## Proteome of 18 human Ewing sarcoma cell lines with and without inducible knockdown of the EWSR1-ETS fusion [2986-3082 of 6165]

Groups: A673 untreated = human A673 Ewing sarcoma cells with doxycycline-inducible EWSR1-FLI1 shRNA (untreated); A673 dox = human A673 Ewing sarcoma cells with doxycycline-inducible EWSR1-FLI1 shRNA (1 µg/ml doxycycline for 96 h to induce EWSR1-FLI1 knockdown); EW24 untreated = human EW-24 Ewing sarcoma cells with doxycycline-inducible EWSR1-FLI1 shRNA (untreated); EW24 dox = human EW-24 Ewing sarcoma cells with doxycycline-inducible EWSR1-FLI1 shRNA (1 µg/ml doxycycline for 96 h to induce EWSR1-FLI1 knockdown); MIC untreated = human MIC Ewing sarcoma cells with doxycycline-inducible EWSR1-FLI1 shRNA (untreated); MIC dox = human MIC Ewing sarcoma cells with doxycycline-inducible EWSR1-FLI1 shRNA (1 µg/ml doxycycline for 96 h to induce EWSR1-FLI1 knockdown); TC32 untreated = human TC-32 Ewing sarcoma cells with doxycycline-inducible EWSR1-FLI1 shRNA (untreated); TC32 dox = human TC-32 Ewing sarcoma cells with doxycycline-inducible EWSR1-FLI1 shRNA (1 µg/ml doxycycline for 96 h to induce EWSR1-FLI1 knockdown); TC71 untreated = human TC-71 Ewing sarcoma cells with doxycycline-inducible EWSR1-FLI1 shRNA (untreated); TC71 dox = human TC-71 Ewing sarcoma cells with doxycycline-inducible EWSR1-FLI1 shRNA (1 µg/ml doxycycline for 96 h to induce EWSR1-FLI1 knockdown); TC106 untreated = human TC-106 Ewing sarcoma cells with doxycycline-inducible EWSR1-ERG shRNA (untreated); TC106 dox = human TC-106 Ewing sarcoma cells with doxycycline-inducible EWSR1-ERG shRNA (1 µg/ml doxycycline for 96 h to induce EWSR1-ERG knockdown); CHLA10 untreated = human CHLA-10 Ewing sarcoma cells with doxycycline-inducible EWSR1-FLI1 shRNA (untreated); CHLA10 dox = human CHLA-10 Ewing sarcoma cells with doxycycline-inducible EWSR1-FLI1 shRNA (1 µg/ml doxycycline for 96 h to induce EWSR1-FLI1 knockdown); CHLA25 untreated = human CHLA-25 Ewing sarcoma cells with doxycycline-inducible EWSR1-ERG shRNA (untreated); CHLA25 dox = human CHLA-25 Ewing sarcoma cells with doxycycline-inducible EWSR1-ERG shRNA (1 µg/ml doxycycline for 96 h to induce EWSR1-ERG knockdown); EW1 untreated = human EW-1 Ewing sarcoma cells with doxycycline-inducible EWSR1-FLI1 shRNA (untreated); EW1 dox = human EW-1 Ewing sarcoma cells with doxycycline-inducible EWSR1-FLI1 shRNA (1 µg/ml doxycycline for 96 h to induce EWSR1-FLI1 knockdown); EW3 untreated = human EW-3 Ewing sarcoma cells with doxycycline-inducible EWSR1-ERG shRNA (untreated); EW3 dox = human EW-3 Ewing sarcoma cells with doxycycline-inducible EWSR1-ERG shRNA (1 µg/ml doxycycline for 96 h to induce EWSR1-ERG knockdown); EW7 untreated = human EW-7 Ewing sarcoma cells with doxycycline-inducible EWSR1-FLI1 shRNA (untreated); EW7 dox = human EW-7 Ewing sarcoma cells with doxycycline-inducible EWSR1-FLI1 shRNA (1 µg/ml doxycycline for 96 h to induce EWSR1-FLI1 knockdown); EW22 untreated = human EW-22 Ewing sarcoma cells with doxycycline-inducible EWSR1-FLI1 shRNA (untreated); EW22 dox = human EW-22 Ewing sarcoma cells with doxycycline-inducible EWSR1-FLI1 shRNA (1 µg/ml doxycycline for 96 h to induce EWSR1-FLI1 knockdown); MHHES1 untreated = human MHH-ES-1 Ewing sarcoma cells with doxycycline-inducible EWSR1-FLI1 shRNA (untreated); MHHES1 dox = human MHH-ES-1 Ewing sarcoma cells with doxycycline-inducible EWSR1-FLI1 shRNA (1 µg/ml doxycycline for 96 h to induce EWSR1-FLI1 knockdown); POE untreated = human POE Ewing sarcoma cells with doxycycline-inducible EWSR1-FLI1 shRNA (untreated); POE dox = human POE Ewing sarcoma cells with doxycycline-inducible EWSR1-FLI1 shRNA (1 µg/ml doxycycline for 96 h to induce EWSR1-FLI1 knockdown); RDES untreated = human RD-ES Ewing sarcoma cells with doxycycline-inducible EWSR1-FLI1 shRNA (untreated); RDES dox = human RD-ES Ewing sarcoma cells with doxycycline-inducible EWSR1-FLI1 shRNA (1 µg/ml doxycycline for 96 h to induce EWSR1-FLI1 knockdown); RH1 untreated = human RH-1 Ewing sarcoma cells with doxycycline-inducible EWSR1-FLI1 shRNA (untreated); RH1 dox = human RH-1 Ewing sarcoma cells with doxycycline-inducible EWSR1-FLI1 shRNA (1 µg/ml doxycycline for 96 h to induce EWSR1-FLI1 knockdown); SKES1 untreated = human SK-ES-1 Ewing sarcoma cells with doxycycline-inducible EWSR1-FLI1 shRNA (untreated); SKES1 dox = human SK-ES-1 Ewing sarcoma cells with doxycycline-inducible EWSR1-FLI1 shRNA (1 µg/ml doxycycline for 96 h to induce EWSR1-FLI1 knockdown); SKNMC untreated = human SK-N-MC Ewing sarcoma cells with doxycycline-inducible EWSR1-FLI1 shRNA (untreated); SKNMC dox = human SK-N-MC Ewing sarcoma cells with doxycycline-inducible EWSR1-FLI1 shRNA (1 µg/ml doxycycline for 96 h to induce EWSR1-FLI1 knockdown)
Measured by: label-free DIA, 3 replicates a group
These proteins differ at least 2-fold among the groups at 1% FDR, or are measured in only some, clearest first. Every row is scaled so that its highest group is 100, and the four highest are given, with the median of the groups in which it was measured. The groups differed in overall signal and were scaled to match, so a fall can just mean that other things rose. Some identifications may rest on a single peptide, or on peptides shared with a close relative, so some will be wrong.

| gene | protein name | levels |
| --- | --- | --- |
| ELAC2 | Zinc phosphodiesterase ELAC protein 2 | SKES1 untreated (100), RDES untreated (94), EW3 untreated (93), SKES1 dox (83), median of 36 (55) |
| PPOX | Protoporphyrinogen oxidase | EW22 dox (100), CHLA10 dox (99), TC32 dox (94), EW7 dox (93), median of 30 (43) |
| LDHB | L-lactate dehydrogenase B chain | TC106 dox (100), TC106 untreated (80), RH1 dox (57), POE untreated (57), median of 36 (41) |
| RPS6KA3 | Ribosomal protein S6 kinase alpha-3 | TC106 dox (100), CHLA25 dox (94), EW22 dox (90), EW22 untreated (85), median of 36 (47) |
| PGK1 | Phosphoglycerate kinase 1 | CHLA25 dox (100), CHLA25 untreated (87), CHLA10 untreated (85), SKNMC untreated (82), median of 36 (41) |
| PATZ1 | POZ-, AT hook-, and zinc finger-containing protein 1 | TC71 untreated (100), TC71 dox (99), EW24 dox (45), TC32 dox (45), median of 14 (33) |
| PSPC1 | Paraspeckle component 1 | EW7 untreated (100), CHLA10 dox (83), CHLA10 untreated (77), EW7 dox (75), median of 36 (43) |
| COG5 | Conserved oligomeric Golgi complex subunit 5 | EW24 dox (100), EW24 untreated (97), MHHES1 dox (75), SKES1 dox (69), median of 30 (50) |
| DNPEP | Aspartyl aminopeptidase | MHHES1 dox (100), RH1 dox (95), MIC dox (89), EW1 dox (85), median of 36 (66) |
| PSME4 | Proteasome activator complex subunit 4 | TC71 untreated (100), TC106 dox (63), RDES untreated (62), A673 untreated (60), median of 36 (35) |
| HDGF | Hepatoma-derived growth factor | CHLA10 dox (100), EW22 dox (92), EW7 dox (87), EW3 dox (84), median of 36 (56) |
| ACTR1A | Alpha-centractin | POE untreated (100), RDES dox (91), POE dox (89), EW7 dox (78), median of 36 (47) |
| JAGN1 | Protein jagunal homolog 1 | POE untreated (100), POE dox (91), MIC untreated (86), EW3 dox (79), median of 32 (49) |
| NUP88 | Nuclear pore complex protein Nup88 | TC71 untreated (100), EW1 untreated (97), SKES1 untreated (94), EW1 dox (92), median of 36 (63) |
| COL6A3 | Collagen alpha-3(VI) chain | CHLA25 untreated (100), EW7 dox (89), TC106 dox (76), TC32 dox (48), median of 36 (29) |
| TRIM28 | Transcription intermediary factor 1-beta | CHLA10 dox (100), CHLA10 untreated (90), SKES1 dox (68), MIC dox (66), median of 36 (44) |
| EZR | Ezrin | A673 dox (100), MHHES1 dox (88), A673 untreated (81), EW7 dox (80), median of 36 (39) |
| RAB21 | Ras-related protein Rab-21 | EW7 dox (100), EW7 untreated (94), CHLA25 untreated (90), CHLA25 dox (75), median of 36 (52) |
| PRKAG1 | 5'-AMP-activated protein kinase subunit gamma-1 | EW24 untreated (100), EW24 dox (97), EW7 dox (87), POE dox (84), median of 36 (67) |
| STX12 | Syntaxin-12 | CHLA10 untreated (100), CHLA10 dox (94), EW7 dox (82), EW22 dox (79), median of 36 (57) |
| HAX1 | HCLS1-associated protein X-1 | TC32 untreated (100), CHLA10 untreated (87), TC32 dox (83), CHLA10 dox (82), median of 36 (56) |
| RAB14 | Ras-related protein Rab-14 | POE untreated (100), CHLA10 untreated (87), SKNMC untreated (86), RH1 untreated (85), median of 36 (57) |
| SLC41A3 | Solute carrier family 41 member 3 | MIC untreated (100), MIC dox (94), RH1 untreated (80), RH1 dox (72), median of 26 (44) |
| ZNF516 | Zinc finger protein 516 | EW24 dox (100), EW24 untreated (98), CHLA10 untreated (72), CHLA10 dox (68), median of 32 (41) |
| EEF1G | Elongation factor 1-gamma | A673 untreated (100), A673 dox (92), RDES untreated (74), POE untreated (70), median of 36 (50) |
| CTR9 | RNA polymerase-associated protein CTR9 homolog | EW3 dox (100), MHHES1 dox (100), EW3 untreated (91), SKES1 dox (88), median of 36 (52) |
| PIGK | GPI-anchor transamidase | TC71 dox (100), TC71 untreated (95), RDES dox (85), SKNMC dox (85), median of 36 (65) |
| LARP7 | La-related protein 7 | CHLA10 dox (100), CHLA10 untreated (80), EW7 dox (62), SKES1 dox (62), median of 36 (43) |
| POLR2A | DNA-directed RNA polymerase II subunit RPB1 | RH1 untreated (100), RH1 dox (90), SKNMC dox (86), SKNMC untreated (81), median of 36 (38) |
| XPNPEP3 | Xaa-Pro aminopeptidase 3 | EW7 dox (100), TC106 dox (70), CHLA25 untreated (69), SKES1 dox (67), median of 32 (46) |
| HELZ2 | 3'-5' exoribonuclease HELZ2 | MHHES1 dox (100), MHHES1 untreated (85), EW7 untreated (56), EW7 dox (54), median of 24 (19) |
| GLOD4 | Glyoxalase domain-containing protein 4 | EW1 dox (100), EW1 untreated (95), EW3 dox (77), MHHES1 dox (76), median of 36 (47) |
| CLTB | Clathrin light chain B | TC106 dox (100), MHHES1 dox (76), RDES dox (71), TC106 untreated (60), median of 36 (31) |
| FNTB | Protein farnesyltransferase subunit beta | RH1 untreated (100), MHHES1 untreated (95), MIC untreated (93), MIC dox (93), median of 36 (67) |
| DPCD | Protein DPCD | RH1 dox (100), RH1 untreated (92), TC71 untreated (87), RDES dox (87), median of 34 (62) |
| SLC9B2 | Sodium/hydrogen exchanger 9B2 | EW22 dox (100), RDES dox (70), MHHES1 dox (67), CHLA25 untreated (59), median of 20 (29) |
| TBL2 | Transducin beta-like protein 2 | RH1 dox (100), EW1 dox (98), RH1 untreated (93), EW1 untreated (88), median of 36 (53) |
| TFAM | Transcription factor A, mitochondrial | MHHES1 dox (100), TC71 untreated (86), CHLA25 untreated (86), EW1 dox (84), median of 36 (52) |
| RELA | Transcription factor p65 | A673 dox (100), A673 untreated (96), SKNMC untreated (89), SKNMC dox (79), median of 36 (47) |
| CYC1 | Cytochrome c1, heme protein, mitochondrial | EW22 dox (100), EW7 dox (85), SKNMC dox (83), EW22 untreated (82), median of 36 (51) |
| FAM91A1 | Protein FAM91A1 | EW3 untreated (100), EW1 untreated (99), EW3 dox (93), SKNMC untreated (89), median of 36 (42) |
| TSG101 | Tumor susceptibility gene 101 protein | A673 untreated (100), CHLA25 dox (99), A673 dox (92), EW3 dox (86), median of 36 (53) |
| RBM6 | RNA-binding protein 6 | EW22 dox (100), EW22 untreated (99), MIC untreated (86), MIC dox (76), median of 20 (40) |
| ISY1 | Pre-mRNA-splicing factor ISY1 homolog | CHLA25 untreated (100), MHHES1 dox (99), CHLA25 dox (96), EW22 untreated (86), median of 36 (60) |
| ACO1 | Cytoplasmic aconitate hydratase | RDES dox (100), A673 dox (94), A673 untreated (82), EW22 dox (82), median of 36 (45) |
| MTA1 | Metastasis-associated protein MTA1 | EW1 dox (100), EW1 untreated (100), EW22 dox (98), EW22 untreated (94), median of 36 (55) |
| EIF3J | Eukaryotic translation initiation factor 3 subunit J | RDES dox (100), RDES untreated (99), POE untreated (98), TC106 untreated (87), median of 36 (58) |
| ADAR | Double-stranded RNA-specific adenosine deaminase | EW7 untreated (100), EW24 dox (85), CHLA10 dox (81), TC32 dox (81), median of 36 (47) |
| HSD17B10 | 3-hydroxyacyl-CoA dehydrogenase type-2 | CHLA10 untreated (100), CHLA10 dox (99), TC32 dox (76), CHLA25 dox (75), median of 36 (41) |
| EIF4B | Eukaryotic translation initiation factor 4B | POE untreated (100), POE dox (93), EW24 dox (82), EW24 untreated (78), median of 36 (50) |
| NCAPG | Condensin complex subunit 3 | RH1 untreated (100), RH1 dox (82), MIC dox (73), MIC untreated (73), median of 36 (38) |
| RAE1 | mRNA export factor RAE1 | TC106 dox (100), TC106 untreated (92), CHLA25 untreated (76), CHLA25 dox (72), median of 36 (47) |
| SLC39A10 | Zinc transporter ZIP10 | CHLA10 untreated (100), CHLA10 dox (99), A673 dox (75), A673 untreated (65), median of 14 (26) |
| SYNPR | Synaptoporin | A673 untreated (100), MHHES1 untreated (54), TC32 untreated (52), MIC untreated (47), median of 14 (23) |
| PLAA | Phospholipase A-2-activating protein | POE untreated (100), CHLA10 dox (87), CHLA10 untreated (86), POE dox (83), median of 36 (62) |
| TM9SF4 | Transmembrane 9 superfamily member 4 | EW1 dox (100), EW1 untreated (89), RH1 dox (77), CHLA25 dox (77), median of 36 (51) |
| SRI | Sorcin | TC106 dox (100), TC71 dox (82), SKES1 dox (73), EW7 dox (72), median of 36 (47) |
| CDC20 | Cell division cycle protein 20 homolog | SKES1 dox (100), RH1 untreated (54), MIC untreated (53), MHHES1 untreated (51), median of 20 (31) |
| RPL26 | Large ribosomal subunit protein uL24 | TC71 untreated (100), TC32 untreated (95), RH1 untreated (93), RDES untreated (92), median of 36 (56) |
| CDKAL1 | Threonylcarbamoyladenosine tRNA methylthiotransferase | A673 untreated (100), EW1 untreated (98), CHLA10 untreated (94), TC106 untreated (88), median of 34 (63) |
| IER3IP1 | Immediate early response 3-interacting protein 1 | SKNMC untreated (100), SKNMC dox (98), RH1 dox (72), RDES dox (71), median of 36 (52) |
| UQCC1 | Ubiquinol-cytochrome c reductase complex assembly factor 1 | RH1 dox (100), RH1 untreated (97), EW7 dox (96), EW7 untreated (90), median of 36 (50) |
| MRPL48 | Large ribosomal subunit protein mL48 | POE dox (100), POE untreated (98), SKNMC dox (87), EW7 dox (85), median of 36 (62) |
| GART | Trifunctional purine biosynthetic protein adenosine-3 | SKNMC untreated (100), SKNMC dox (77), TC71 untreated (70), RH1 untreated (70), median of 36 (53) |
| PTRHD1 | Putative peptidyl-tRNA hydrolase PTRHD1 | POE untreated (100), EW7 dox (88), POE dox (87), TC106 dox (83), median of 34 (49) |
| CCDC47 | PAT complex subunit CCDC47 | TC106 untreated (100), TC106 dox (99), RDES untreated (80), RDES dox (78), median of 36 (52) |
| JPT1 | Jupiter microtubule associated homolog 1 | TC106 dox (100), TC106 untreated (33), EW3 dox (17), EW7 untreated (11), median of 36 (6) |
| PDXP | Chronophin | CHLA25 dox (100), POE untreated (78), CHLA25 untreated (77), EW22 dox (77), median of 36 (31) |
| RSRC2 | Arginine/serine-rich coiled-coil protein 2 | POE untreated (100), MIC untreated (95), A673 untreated (95), RH1 untreated (94), median of 36 (79) |
| ORC5 | Origin recognition complex subunit 5 | MIC untreated (100), RH1 untreated (85), RH1 dox (83), MIC dox (79), median of 28 (33) |
| IPO11 | Importin-11 | MIC dox (100), TC106 untreated (98), EW1 untreated (96), MIC untreated (96), median of 36 (59) |
| TMEM41B | Transmembrane protein 41B | A673 untreated (100), TC32 untreated (99), TC32 dox (98), EW7 untreated (95), median of 34 (56) |
| POFUT1 | GDP-fucose protein O-fucosyltransferase 1 | MIC untreated (100), MIC dox (75), A673 untreated (69), RH1 untreated (67), median of 36 (43) |
| PCNA | Proliferating cell nuclear antigen | CHLA25 untreated (100), MIC dox (100), EW7 untreated (98), EW1 untreated (96), median of 36 (62) |
| EXOC6B | Exocyst complex component 6B | EW7 untreated (100), EW7 dox (71), EW3 untreated (58), SKNMC untreated (57), median of 36 (38) |
| GIT2 | ARF GTPase-activating protein GIT2 | TC106 dox (100), MHHES1 dox (82), EW24 dox (78), EW3 dox (78), median of 36 (58) |
| B4GAT1 | Beta-1,4-glucuronyltransferase 1 | EW22 dox (100), A673 dox (94), A673 untreated (92), EW22 untreated (84), median of 28 (51) |
| IGSF8 | Immunoglobulin superfamily member 8 | SKES1 dox (100), EW1 dox (95), EW22 dox (91), TC106 dox (90), median of 34 (48) |
| MRPS30 | Large ribosomal subunit protein mL65 | TC32 dox (100), TC32 untreated (98), EW1 dox (94), EW24 untreated (93), median of 36 (72) |
| ARSB | Arylsulfatase B | TC106 dox (100), EW22 dox (83), EW7 dox (59), CHLA10 dox (53), median of 20 (30) |
| PRDX1 | Peroxiredoxin-1 | MHHES1 dox (100), A673 dox (81), CHLA25 dox (74), RDES dox (73), median of 36 (44) |
| LRPPRC | Leucine-rich PPR motif-containing protein, mitochondrial | RH1 dox (100), RH1 untreated (94), TC71 untreated (60), EW1 dox (59), median of 36 (38) |
| MAP4 | Microtubule-associated protein 4 | EW22 dox (100), EW3 dox (95), EW22 untreated (93), TC32 dox (93), median of 36 (52) |
| GGCT | Gamma-glutamylcyclotransferase | CHLA10 untreated (100), CHLA10 dox (83), EW7 untreated (70), SKNMC untreated (69), median of 36 (50) |
| NOMO2 | BOS complex subunit NOMO2 | TC71 dox (100), TC71 untreated (95), MHHES1 untreated (46), MIC dox (46), median of 36 (31) |
| MRPL17 | Large ribosomal subunit protein bL17m | TC106 untreated (100), EW1 dox (97), EW1 untreated (85), RH1 dox (83), median of 36 (69) |
| NRF1 | Nuclear respiratory factor 1 | MIC untreated (100), MIC dox (93), CHLA10 untreated (93), CHLA10 dox (83), median of 32 (49) |
| RABAC1 | Prenylated Rab acceptor protein 1 | CHLA25 untreated (100), EW1 dox (93), CHLA25 dox (78), EW1 untreated (72), median of 34 (41) |
| RAB5C | Ras-related protein Rab-5C | SKNMC untreated (100), CHLA25 dox (91), SKNMC dox (91), RH1 dox (90), median of 36 (55) |
| EIF4G3 | Eukaryotic translation initiation factor 4 gamma 3 | EW22 dox (100), CHLA25 untreated (78), CHLA25 dox (71), TC106 untreated (67), median of 36 (26) |
| THOC1 | THO complex subunit 1 | MIC untreated (100), MIC dox (92), EW24 untreated (78), MHHES1 untreated (77), median of 36 (50) |
| MRI1 | Methylthioribose-1-phosphate isomerase | TC71 untreated (100), CHLA10 untreated (97), RDES untreated (96), TC106 untreated (91), median of 36 (55) |
| EIF2AK2 | Interferon-induced, double-stranded RNA-activated protein kinase | RDES dox (100), MHHES1 dox (93), A673 untreated (83), A673 dox (76), median of 36 (48) |
| PCID2 | PCI domain-containing protein 2 | CHLA10 untreated (100), TC71 dox (96), TC71 untreated (95), CHLA10 dox (94), median of 36 (60) |
| PLXNB2 | Plexin-B2 | EW22 dox (100), MHHES1 dox (93), A673 dox (86), SKES1 dox (85), median of 36 (60) |
| CTBP2 | C-terminal-binding protein 2 | POE dox (100), SKES1 dox (100), SKES1 untreated (95), A673 dox (93), median of 32 (52) |
| PPP1R8 | Nuclear inhibitor of protein phosphatase 1 | CHLA10 dox (100), CHLA10 untreated (98), EW7 dox (96), EW7 untreated (95), median of 36 (52) |